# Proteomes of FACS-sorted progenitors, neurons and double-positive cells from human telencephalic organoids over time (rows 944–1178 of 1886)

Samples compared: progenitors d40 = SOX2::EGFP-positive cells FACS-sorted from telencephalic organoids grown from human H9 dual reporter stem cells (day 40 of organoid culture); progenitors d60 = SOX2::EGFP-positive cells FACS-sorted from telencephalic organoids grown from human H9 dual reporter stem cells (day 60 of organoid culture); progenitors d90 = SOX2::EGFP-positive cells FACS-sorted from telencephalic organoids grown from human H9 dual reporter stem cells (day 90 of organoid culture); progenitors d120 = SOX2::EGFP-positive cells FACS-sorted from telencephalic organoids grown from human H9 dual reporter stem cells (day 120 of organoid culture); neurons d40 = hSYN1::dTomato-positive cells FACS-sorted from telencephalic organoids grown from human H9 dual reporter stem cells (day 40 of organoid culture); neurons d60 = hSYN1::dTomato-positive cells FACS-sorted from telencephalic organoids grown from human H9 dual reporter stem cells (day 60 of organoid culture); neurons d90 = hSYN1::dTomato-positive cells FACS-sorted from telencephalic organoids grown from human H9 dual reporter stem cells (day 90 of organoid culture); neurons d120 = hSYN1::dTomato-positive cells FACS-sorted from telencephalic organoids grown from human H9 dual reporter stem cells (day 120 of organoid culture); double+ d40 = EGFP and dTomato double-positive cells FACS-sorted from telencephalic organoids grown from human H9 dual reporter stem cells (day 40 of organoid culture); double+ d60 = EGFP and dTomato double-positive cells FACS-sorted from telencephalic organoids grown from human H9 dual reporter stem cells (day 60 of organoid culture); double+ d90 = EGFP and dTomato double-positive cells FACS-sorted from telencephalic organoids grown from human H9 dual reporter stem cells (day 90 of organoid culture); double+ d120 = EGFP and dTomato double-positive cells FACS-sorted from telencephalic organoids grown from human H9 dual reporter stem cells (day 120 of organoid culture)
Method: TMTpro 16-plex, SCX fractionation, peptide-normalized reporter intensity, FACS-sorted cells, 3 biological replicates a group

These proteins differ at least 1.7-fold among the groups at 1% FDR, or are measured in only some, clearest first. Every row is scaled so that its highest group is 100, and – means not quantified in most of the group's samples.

gene	description	progenitors d40	progenitors d60	progenitors d90	progenitors d120	neurons d40	neurons d60	neurons d90	neurons d120	double+ d40	double+ d60	double+ d90	double+ d120
LRBA	Lipopolysaccharide-responsive and beige-like anchor protein	100	73	75	67	49	53	51	57	63	56	67	66
NDUFV1	NADH dehydrogenase [ubiquinone] flavoprotein 1, mitochondrial	51	65	52	55	84	100	73	70	71	83	60	55
TPM1	Tropomyosin alpha-1 chain	100	39	41	36	46	41	47	51	42	35	48	48
ACOX1	Peroxisomal acyl-coenzyme A oxidase 1	50	74	76	84	48	63	72	74	57	76	83	100
DNMT1	DNA (cytosine-5)-methyltransferase 1	100	87	92	92	66	57	59	56	68	64	74	76
HM13	Signal peptide peptidase	100	54	47	45	39	44	42	39	50	46	54	45
ABI1	Abl interactor 1	46	57	68	76	49	54	62	66	51	64	73	100
SORBS2	Sorbin and SH3 domain-containing protein 2	46	63	63	50	100	62	67	88	99	82	58	48
AHNAK	Neuroblast differentiation-associated protein AHNAK	76	72	54	46	34	30	38	100	33	43	54	54
TXNDC5	Thioredoxin domain-containing protein 5	100	83	67	62	49	53	53	61	63	66	63	57
PLEKHG3	Pleckstrin homology domain-containing family G member 3	81	49	72	86	48	39	52	66	62	47	71	100
MSH2	DNA mismatch repair protein Msh2	95	100	87	81	59	60	58	60	65	71	65	62
PYCR1	Pyrroline-5-carboxylate reductase 1, mitochondrial	100	90	75	64	70	94	77	67	66	87	68	53
ACLY	ATP-citrate synthase	100	85	79	69	93	81	67	55	97	73	64	60
CYB5B	Cytochrome b5 type B	74	74	57	52	73	100	60	52	85	72	59	50
APLP1	Amyloid beta precursor like protein 1	42	45	53	54	100	72	67	71	81	67	67	63
NDUFB1	NADH dehydrogenase [ubiquinone] 1 beta subcomplex subunit 1	56	70	44	42	65	100	88	54	59	71	52	48
ELAVL4	ELAV-like protein 4	46	54	66	73	100	98	83	75	91	82	67	77
GFOD1	Glucose-fructose oxidoreductase domain-containing protein 1	37	32	41	41	72	85	100	90	54	54	59	64
CDC42EP4	Cdc42 effector protein 4	71	66	91	81	46	47	45	56	57	56	93	100
FAM3C	Protein FAM3C	51	58	57	53	68	100	84	61	52	65	64	65
LRCH2	Leucine-rich repeat and calponin homology domain-containing protein 2	49	49	55	64	94	66	57	60	100	68	69	77
BBS1	BBSome complex member BBS1	100	74	71	80	57	36	33	47	71	60	70	83
CAND2	Cullin-associated NEDD8-dissociated protein 2	100	75	64	57	59	61	52	41	68	64	59	64
CTTNBP2	Cortactin-binding protein 2	48	51	49	45	77	100	88	77	63	78	56	54
NCALD	Neurocalcin-delta	100	53	45	41	47	38	41	35	52	49	45	48
SMARCA2	SWI/SNF-related matrix-associated actin-dependent regulator of chromatin subfamily A member 2	50	67	86	100	58	79	64	81	52	56	84	90
CELF2	CUGBP Elav-like family member 2	57	58	62	56	98	100	93	78	88	73	64	60
STON2	Stonin-2	100	72	89	68	44	42	41	46	64	61	68	61
PDE2A	cGMP-dependent 3',5'-cyclic phosphodiesterase	58	54	49	44	51	100	78	82	47	85	56	59
ACAD8	Isobutyryl-CoA dehydrogenase, mitochondrial	57	64	64	62	72	85	100	97	63	75	84	81
PKM	Pyruvate kinase PKM	100	69	84	73	54	48	54	62	73	58	71	62
ZDHHC13	Palmitoyltransferase ZDHHC13	96	100	62	45	56	59	57	46	61	71	63	49
ATP2C1	Calcium-transporting ATPase type 2C member 1	59	55	61	59	82	100	85	76	82	70	66	65
NR2C2AP	Nuclear receptor 2C2-associated protein	68	76	85	100	53	76	91	88	57	74	92	99
NSDHL	Sterol-4-alpha-carboxylate 3-dehydrogenase, decarboxylating	90	94	65	53	81	100	67	51	75	86	67	54
SC5D	Lathosterol oxidase	66	65	63	44	82	100	97	64	84	76	61	48
SIPA1L2	Signal-induced proliferation-associated 1-like protein 2	43	51	52	54	97	49	40	41	100	52	61	67
ANO8	Anoctamin-8	49	49	60	62	78	77	100	100	71	69	74	77
SRCIN1	SRC kinase signaling inhibitor 1	46	59	59	59	100	88	74	82	77	71	65	64
DST	Dystonin	62	62	81	88	97	71	52	55	93	69	86	100
SUFU	Suppressor of fused homolog	100	90	86	85	55	58	61	64	70	75	84	79
MAP4	Microtubule-associated protein 4	91	100	91	89	73	57	61	91	79	79	100	100
ATP6V1F	V-type proton ATPase subunit F	57	62	61	60	90	100	97	75	78	77	76	71
MTFR1L	Mitochondrial fission regulator 1-like	51	60	55	55	74	100	84	71	64	71	60	61
ANKHD1	Ankyrin repeat and KH domain-containing protein 1	100	77	81	78	56	53	56	59	71	66	76	75
PIK3C2A	Phosphatidylinositol 4-phosphate 3-kinase C2 domain-containing subunit alpha	83	100	93	92	50	53	58	65	63	73	91	89
SLC25A12	Electrogenic aspartate/glutamate antiporter SLC25A12, mitochondrial	56	54	55	60	80	100	99	90	69	69	66	72
ASAP3	Arf-GAP with SH3 domain, ANK repeat and PH domain-containing protein 3	100	91	80	71	54	58	56	59	73	76	75	69
FAM110B	Protein FAM110B	42	35	53	72	64	67	83	100	55	47	71	89
HDAC4	Histone deacetylase 4	64	54	59	82	49	48	59	100	50	50	58	79
SYNE1	Nesprin-1	52	61	70	69	77	79	87	100	68	68	75	77
CIT	Citron Rho-interacting kinase	76	51	68	97	43	39	42	42	48	50	63	100
KDM3A	Lysine-specific demethylase 3A	100	89	99	86	73	45	62	76	75	64	75	69
HECA	Headcase protein homolog	49	70	75	75	91	97	90	100	81	83	77	79
TRMT10C	tRNA methyltransferase 10 homolog C	66	67	56	58	77	100	93	77	71	78	64	61
RRAGB	Ras-related GTP-binding protein B	33	71	59	54	97	91	90	100	75	72	56	65
AMPH	Amphiphysin	56	39	53	51	100	81	49	54	73	48	49	53
NDUFS4	NADH dehydrogenase [ubiquinone] iron-sulfur protein 4, mitochondrial	54	66	55	56	76	100	74	63	66	77	58	54
SS18	Protein SSXT	100	84	75	79	51	55	47	53	71	61	62	69
NDUFB10	NADH dehydrogenase [ubiquinone] 1 beta subcomplex subunit 10	41	64	50	50	79	100	58	58	65	70	49	50
EPHX2	Bifunctional epoxide hydrolase 2	100	70	77	54	54	48	39	40	62	52	63	54
GYG1	Glycogenin-1	68	79	100	92	47	49	45	62	74	74	87	98
PPAT	Amidophosphoribosyltransferase	100	94	85	73	54	73	64	55	67	74	73	68
HMGN2	Non-histone chromosomal protein HMG-17	68	81	81	100	51	47	53	71	55	58	67	84
SPTLC1	Serine palmitoyltransferase 1	100	96	86	83	63	60	57	63	81	79	84	84
SPR	Sepiapterin reductase	77	100	82	74	38	52	47	54	55	92	83	71
APPL2	DCC-interacting protein 13-beta	89	89	86	95	57	50	57	68	68	78	94	100
TBL1X	F-box-like/WD repeat-containing protein TBL1X	100	94	97	87	57	51	61	60	70	69	80	85
MINPP1	Multiple inositol polyphosphate phosphatase 1	93	75	70	71	85	63	55	57	100	82	62	67
SEPTIN11	Septin-11	57	75	85	93	57	63	57	69	69	72	92	100
PNP	Purine nucleoside phosphorylase	88	100	91	78	63	78	62	54	79	92	76	71
STK39	STE20/SPS1-related proline-alanine-rich protein kinase	68	77	97	100	63	60	52	62	76	84	92	94
KLC1	Kinesin light chain 1	59	55	57	56	100	85	83	85	92	79	75	71
RAP2A	Ras-related protein Rap-2a	75	57	65	74	45	64	100	86	44	60	89	98
MTR	Methionine synthase	100	94	78	72	62	59	49	55	74	67	69	68
PAFAH1B3	Platelet-activating factor acetylhydrolase IB subunit alpha1	58	57	60	63	92	88	97	100	79	72	74	73
DDX50	ATP-dependent RNA helicase DDX50	94	100	72	71	55	51	52	54	54	58	61	56
TJP2	Tight junction protein 2	50	41	100	61	27	29	28	31	38	37	45	55
PEA15	Astrocytic phosphoprotein PEA-15	47	98	90	99	54	61	49	58	59	90	100	99
NPTXR	Neuronal pentraxin receptor	35	60	57	75	87	71	59	80	100	97	59	73
NDUFB5	NADH dehydrogenase [ubiquinone] 1 beta subcomplex subunit 5, mitochondrial	50	62	49	47	71	100	70	59	61	71	53	49
ITFG1	T-cell immunomodulatory protein	45	49	57	58	100	76	78	93	81	69	70	71
SMAD5	Mothers against decapentaplegic homolog 5	100	95	84	90	42	54	54	60	63	68	76	77
GGH	Gamma-glutamyl hydrolase	57	71	78	74	59	89	100	99	58	77	100	95
KEAP1	Kelch-like ECH-associated protein 1	93	75	81	100	56	46	55	85	68	67	84	91
PKIA	cAMP-dependent protein kinase inhibitor alpha	34	30	34	38	77	59	95	100	58	37	55	57
NOC3L	Nucleolar complex protein 3 homolog	100	90	81	67	56	55	57	55	63	67	62	57
FUT11	GDP-fucose protein O-fucosyltransferase 4	100	78	94	97	73	59	42	68	73	77	90	85
PRRT2	Proline-rich transmembrane protein 2	50	43	46	45	98	74	100	83	73	62	72	51
GNE	Bifunctional UDP-N-acetylglucosamine 2-epimerase/N-acetylmannosamine kinase	53	52	63	65	76	84	100	97	69	72	68	67
ATP5MG	ATP synthase F(0) complex subunit g, mitochondrial	51	71	47	53	87	100	70	68	69	79	60	58
KLC4	Kinesin light chain 4	83	76	68	59	78	69	63	52	100	79	72	70
BACH2	Transcription regulator protein BACH2	58	52	47	46	60	100	73	46	56	64	54	49
KIF3B	Kinesin-like protein KIF3B	49	58	62	66	96	100	74	77	82	77	73	81
LBR	Delta(14)-sterol reductase LBR	84	88	73	79	100	69	49	57	100	85	63	67
PPM1L	Protein phosphatase 1L	54	61	58	56	87	100	73	65	82	69	61	59
ATP1B2	Sodium/potassium-transporting ATPase subunit beta-2	42	52	83	61	54	50	49	40	39	51	85	100
DNASE2	Deoxyribonuclease-2-alpha	55	75	70	62	37	78	78	83	43	82	100	88
ATP5PD	ATP synthase peripheral stalk subunit d, mitochondrial	62	67	55	54	81	100	79	71	65	76	61	57
ZNF423	Zinc finger protein 423	93	83	75	57	100	53	44	50	99	64	60	51
RPS6KA3	Ribosomal protein S6 kinase alpha-3	100	55	52	50	53	49	47	47	70	55	51	50
RIDA	2-iminobutanoate/2-iminopropanoate deaminase	98	99	94	89	56	61	59	61	73	79	95	100
BTBD17	BTB/POZ domain-containing protein 17	100	71	52	52	62	46	40	47	69	57	53	50
STOM	Stomatin	56	68	59	49	43	57	83	93	47	82	100	70
VGF	Neurosecretory protein VGF	45	49	47	51	95	100	97	64	68	68	65	56
ZNF608	Zinc finger protein 608	49	62	63	46	54	37	76	100	47	58	63	46
GALM	Galactose mutarotase	100	98	98	92	68	50	55	68	84	77	89	89
MTFMT	Methionyl-tRNA formyltransferase, mitochondrial	55	58	54	58	76	100	85	73	69	70	59	54
PTTG1IP	Pituitary tumor-transforming gene 1 protein-interacting protein	58	59	69	70	74	44	54	68	81	62	93	100
NCK2	Cytoplasmic protein NCK2	60	57	65	65	73	84	100	100	71	69	74	73
FUCA1	Tissue alpha-L-fucosidase	47	51	55	60	84	80	89	100	63	61	71	77
GPT2	Alanine aminotransferase 2	100	88	95	83	58	56	67	69	66	77	93	83
WDR12	Ribosome biogenesis protein WDR12	100	89	82	79	58	59	69	67	62	70	70	70
UEVLD	Ubiquitin-conjugating enzyme E2 variant 3	63	70	83	94	50	53	57	62	64	71	87	100
PXDN	Peroxidasin homolog	100	43	58	59	43	31	33	49	44	40	52	53
FOXG1	Forkhead box protein G1	53	74	58	57	34	100	84	75	41	72	58	52
PPP1R18	Phostensin	49	52	62	71	96	71	90	100	85	68	72	89
LIMCH1	LIM and calponin homology domains-containing protein 1	40	65	58	47	43	76	100	47	49	68	61	49
WDR76	WD repeat-containing protein 76	90	74	96	100	44	53	55	55	51	60	79	78
STX12	Syntaxin-12	51	55	60	65	89	89	100	100	69	77	83	93
KNOP1	Lysine-rich nucleolar protein 1	100	94	78	70	56	64	70	63	61	68	64	58
CENPL	Centromere protein L	100	59	47	51	30	30	28	27	36	40	49	41
ATP6V1H	V-type proton ATPase subunit H	54	66	62	62	91	100	97	85	82	78	75	77
TMED8	Protein TMED8	60	61	55	58	100	100	84	67	89	73	63	58
EFNB1	Ephrin-B1	100	91	60	48	39	45	45	46	42	62	69	59
NDUFS1	NADH-ubiquinone oxidoreductase 75 kDa subunit, mitochondrial	62	62	55	51	70	100	84	64	61	73	62	54
SRC	Proto-oncogene tyrosine-protein kinase Src	50	55	73	75	77	73	69	100	78	75	81	82
ABCD3	ATP-binding cassette sub-family D member 3	82	84	84	78	55	56	56	51	64	72	100	88
TBC1D15	TBC1 domain family member 15	93	100	91	91	55	65	61	64	65	73	88	94
PFKFB2	6-phosphofructo-2-kinase/fructose-2,6-bisphosphatase 2	60	53	55	55	100	99	99	81	88	73	68	63
SVIL	Supervillin	97	100	74	58	68	52	54	67	81	78	78	56
PPCS	Phosphopantothenate--cysteine ligase	99	68	74	50	86	100	99	81	82	79	71	56
BRAT1	Integrator complex assembly factor BRAT1	100	70	73	71	52	53	55	52	63	59	71	72
DNAJB4	DnaJ homolog subfamily B member 4	100	76	85	67	44	53	58	54	42	50	68	71
NEMP1	Nuclear envelope integral membrane protein 1	93	100	98	95	50	55	58	50	60	84	90	81
SPIN1	Spindlin-1	55	67	76	74	100	92	98	100	82	80	78	73
IMPACT	Protein IMPACT	89	88	87	95	50	52	45	48	56	67	80	100
TUBGCP3	Gamma-tubulin complex component 3	91	78	86	100	53	62	59	66	69	74	89	93
WASF1	Actin-binding protein WASF1	54	68	63	61	86	98	100	97	81	74	70	75
BEND3	BEN domain-containing protein 3	85	100	90	91	50	52	56	62	62	69	73	74
DOCK4	Dedicator of cytokinesis protein 4	50	51	58	58	84	91	82	100	83	79	72	72
FAM76B	Protein FAM76B	50	56	63	72	82	74	88	100	66	58	66	75
MTCH2	Mitochondrial carrier homolog 2	53	62	57	58	78	100	95	79	67	74	62	61
IPO11	Importin-11	100	88	75	77	55	61	58	56	68	68	71	72
PHIP	PH-interacting protein	62	100	80	66	52	48	49	52	51	70	64	56
LONRF2	LON peptidase N-terminal domain and RING finger protein 2	57	59	63	53	97	97	100	81	76	73	66	65
NDUFB11	NADH dehydrogenase [ubiquinone] 1 beta subcomplex subunit 11, mitochondrial	54	62	53	50	71	100	76	62	59	69	55	54
CUL7	Cullin-7	100	75	70	46	61	40	46	51	64	56	51	44
USP28	Ubiquitin carboxyl-terminal hydrolase 28	100	73	73	73	44	43	47	44	50	55	62	59
EVL	Ena/VASP-like protein	51	49	58	62	100	64	69	100	91	66	73	76
ERLIN1	Erlin-1	100	100	100	100	55	57	60	74	65	78	84	82
CNNM3	Metal transporter CNNM3	100	70	79	76	43	49	49	52	52	57	74	80
DOCK3	Dedicator of cytokinesis protein 3	42	60	52	55	96	100	62	64	85	68	56	65
HMGCR	3-hydroxy-3-methylglutaryl-coenzyme A reductase	74	78	62	54	76	100	68	38	78	98	54	49
GGA2	ADP-ribosylation factor-binding protein GGA2	100	64	66	59	48	64	52	48	52	57	64	50
MRTO4	mRNA turnover protein 4 homolog	100	86	82	80	60	57	69	63	69	69	72	70
TTC33	Tetratricopeptide repeat protein 33	100	87	81	63	97	98	83	62	83	75	64	55
GBA1	Lysosomal acid glucosylceramidase	62	54	68	67	75	83	100	100	72	72	90	97
ATP5F1C	ATP synthase F(1) complex subunit gamma, mitochondrial	57	67	55	58	80	100	77	71	68	76	60	59
NDUFS5	NADH dehydrogenase [ubiquinone] iron-sulfur protein 5	42	66	51	52	75	100	71	54	70	73	51	50
COA3	Cytochrome c oxidase assembly factor 3 homolog, mitochondrial	57	65	48	49	62	100	70	51	55	76	53	51
MTTP	Microsomal triglyceride transfer protein large subunit	56	79	58	88	55	44	45	52	65	66	77	100
TPM4	Tropomyosin alpha-4 chain	100	68	80	94	59	49	72	78	64	59	93	93
NME3	Nucleoside diphosphate kinase 3	52	56	58	57	67	100	93	85	63	84	69	70
SH3RF3	E3 ubiquitin-protein ligase SH3RF3	30	42	53	61	48	41	65	100	41	41	68	66
LARP6	La-related protein 6	51	64	64	59	69	87	100	92	62	76	71	69
NOB1	RNA-binding protein NOB1	100	72	73	71	47	55	63	62	56	58	65	62
HECTD4	Probable E3 ubiquitin-protein ligase HECTD4	57	57	64	63	92	85	95	100	89	82	80	75
SSTR2	Somatostatin receptor type 2	22	55	66	54	58	100	65	92	76	87	70	61
ZCCHC9	Zinc finger CCHC domain-containing protein 9	100	86	69	67	42	42	39	51	48	56	53	48
MYCBP2	E3 ubiquitin-protein ligase MYCBP2	60	48	56	68	55	50	58	71	59	54	79	100
NOL3	Nucleolar protein 3	59	46	70	100	42	35	35	59	45	53	75	90
PLPP3	Phospholipid phosphatase 3	100	65	67	59	42	45	41	43	41	50	76	77
PPDPF	Pancreatic progenitor cell differentiation and proliferation factor	52	60	61	60	100	89	83	66	91	81	71	60
IFT56	Intraflagellar transport protein 56	100	54	51	62	37	37	32	36	57	47	51	51
MMAA	Methylmalonic aciduria type A protein, mitochondrial	58	48	56	53	73	99	100	92	65	67	62	65
CBR1	Carbonyl reductase [NADPH] 1	66	69	79	90	56	63	71	83	60	70	85	100
ATG9A	Autophagy-related protein 9A	100	29	38	31	27	31	42	22	21	35	57	38
POGLUT3	Protein O-glucosyltransferase 3	100	89	88	89	54	53	58	77	68	81	87	82
LGALSL	Galectin-related protein	62	58	58	52	89	100	87	78	67	68	67	61
IDH3A	Isocitrate dehydrogenase [NAD] subunit alpha, mitochondrial	52	60	55	59	75	100	98	83	62	71	64	66
PTK2	Focal adhesion kinase 1	100	78	84	80	65	60	55	58	76	71	77	73
ARMC9	LisH domain-containing protein ARMC9	100	49	48	45	46	43	39	42	57	47	53	51
CETN2	Centrin-2	100	90	78	71	69	68	65	57	83	75	72	69
ADARB1	Double-stranded RNA-specific editase 1	32	31	75	61	100	77	54	70	68	72	45	42
NEDD4	E3 ubiquitin-protein ligase NEDD4	67	88	93	100	56	60	65	72	62	73	93	93
TPPP3	Tubulin polymerization-promoting protein family member 3	49	36	73	100	83	25	18	29	45	33	27	56
VAV2	Guanine nucleotide exchange factor VAV2	87	100	94	90	57	52	54	66	72	75	90	86
CORO7	Coronin-7	58	57	74	80	100	99	99	79	94	93	89	99
ATP5MJ	ATP synthase F(0) complex subunit j, mitochondrial	61	70	56	54	73	100	86	68	65	75	61	59
EZR	Ezrin	52	100	89	86	49	62	64	82	62	99	90	84
YWHAZ	14-3-3 protein zeta/delta	70	67	61	54	96	100	92	95	90	82	66	64
GUCY1A2	Guanylate cyclase soluble subunit alpha-2	36	38	41	37	100	75	35	39	84	52	40	33
ARHGEF2	Rho guanine nucleotide exchange factor 2	55	70	85	100	69	78	87	90	79	95	99	96
MYT1	Myelin transcription factor 1	42	60	63	72	95	75	68	64	100	84	71	68
PPP6R3	Serine/threonine-protein phosphatase 6 regulatory subunit 3	100	76	80	72	58	59	55	50	65	67	72	74
SORBS3	Vinexin	100	82	94	75	47	72	66	78	54	74	85	72
BIN1	Myc box-dependent-interacting protein 1	48	43	58	54	100	59	44	67	74	48	53	53
DLGAP4	Disks large-associated protein 4	64	57	65	73	84	91	99	100	91	82	86	91
IKBIP	Inhibitor of nuclear factor kappa-B kinase-interacting protein	93	91	95	94	56	54	58	74	68	76	100	91
DPF1	Zinc finger protein neuro-d4	43	53	55	62	100	97	79	74	71	65	58	60
CDK4	Cyclin-dependent kinase 4	81	86	95	92	63	55	64	76	71	74	96	100
FHL1	Four and a half LIM domains protein 1	100	68	65	68	54	46	46	54	74	56	63	78
SESTD1	SEC14 domain and spectrin repeat-containing protein 1	61	50	67	63	94	100	82	71	81	64	71	68
DIP2C	Disco-interacting protein 2 homolog C	51	51	68	73	85	87	88	82	78	74	89	100
RAB8B	Ras-related protein Rab-8B	97	100	67	62	69	59	59	56	83	80	79	76
PLEKHA7	Pleckstrin homology domain-containing family A member 7	100	94	58	48	39	39	36	37	46	51	50	46
LAP3	Cytosol aminopeptidase	91	82	91	89	54	65	64	64	68	73	86	100
RNASEH2C	Ribonuclease H2 subunit C	100	54	60	73	28	34	47	37	37	46	62	55
ESYT1	Extended synaptotagmin-1	100	87	85	79	62	57	57	61	81	76	83	77
TDP1	Tyrosyl-DNA phosphodiesterase 1	100	81	78	77	68	51	55	55	72	60	63	62
ANP32A	Acidic leucine-rich nuclear phosphoprotein 32 family member A	74	70	64	58	68	96	100	86	64	68	58	57
NDUFA2	NADH dehydrogenase [ubiquinone] 1 alpha subcomplex subunit 2	55	74	54	54	77	100	80	65	64	73	57	56
SEZ6L	Seizure 6-like protein	28	54	51	100	75	42	49	57	38	60	64	87
NDUFA4	Cytochrome c oxidase subunit NDUFA4	78	57	72	88	74	50	76	93	77	60	89	100
ACYP2	Acylphosphatase-2	48	68	87	85	65	46	51	75	63	60	93	100
LAMB2	Laminin subunit beta-2	100	91	90	86	45	48	43	57	61	65	93	98
NDUFS6	NADH dehydrogenase [ubiquinone] iron-sulfur protein 6, mitochondrial	52	65	51	53	73	100	81	62	65	80	56	54
PLIN3	Perilipin-3	86	100	97	96	55	65	70	75	72	89	94	96
PHF10	PHD finger protein 10	100	78	77	73	57	52	58	56	64	67	72	67
PDLIM4	PDZ and LIM domain protein 4	63	83	95	100	51	56	58	71	55	69	81	89
SV2A	Synaptic vesicle glycoprotein 2A	47	50	53	53	83	100	99	67	75	80	76	76
MARCKS	Myristoylated alanine-rich C-kinase substrate	93	92	90	100	69	55	61	67	74	75	82	96
MYO1B	Unconventional myosin-Ib	100	70	89	89	64	45	43	46	76	61	74	77
TST	Thiosulfate sulfurtransferase	84	100	84	87	51	52	54	51	63	81	72	78
TSC22D1	TSC22 domain family protein 1	62	51	55	56	85	73	77	100	74	64	66	67
EPHB2	Ephrin type-B receptor 2	60	59	82	100	61	45	49	58	63	54	73	86
NDUFA12	NADH dehydrogenase [ubiquinone] 1 alpha subcomplex subunit 12	57	71	57	60	76	100	77	65	70	84	62	59
DDX54	ATP-dependent RNA helicase DDX54	99	100	80	67	56	59	63	56	63	72	63	67
FGF2	Fibroblast growth factor 2	100	92	82	67	53	48	51	52	70	73	78	68
ACTN4	Alpha-actinin-4	70	68	80	100	59	53	51	63	67	58	70	90
QSER1	Glutamine and serine-rich protein 1	84	83	94	100	53	53	63	67	61	70	83	80
HMGN3	High mobility group nucleosome-binding domain-containing protein 3	64	100	86	63	51	51	55	70	49	83	70	60
RAP1GAP	Rap1 GTPase-activating protein 1	50	41	53	65	100	94	75	61	72	59	66	90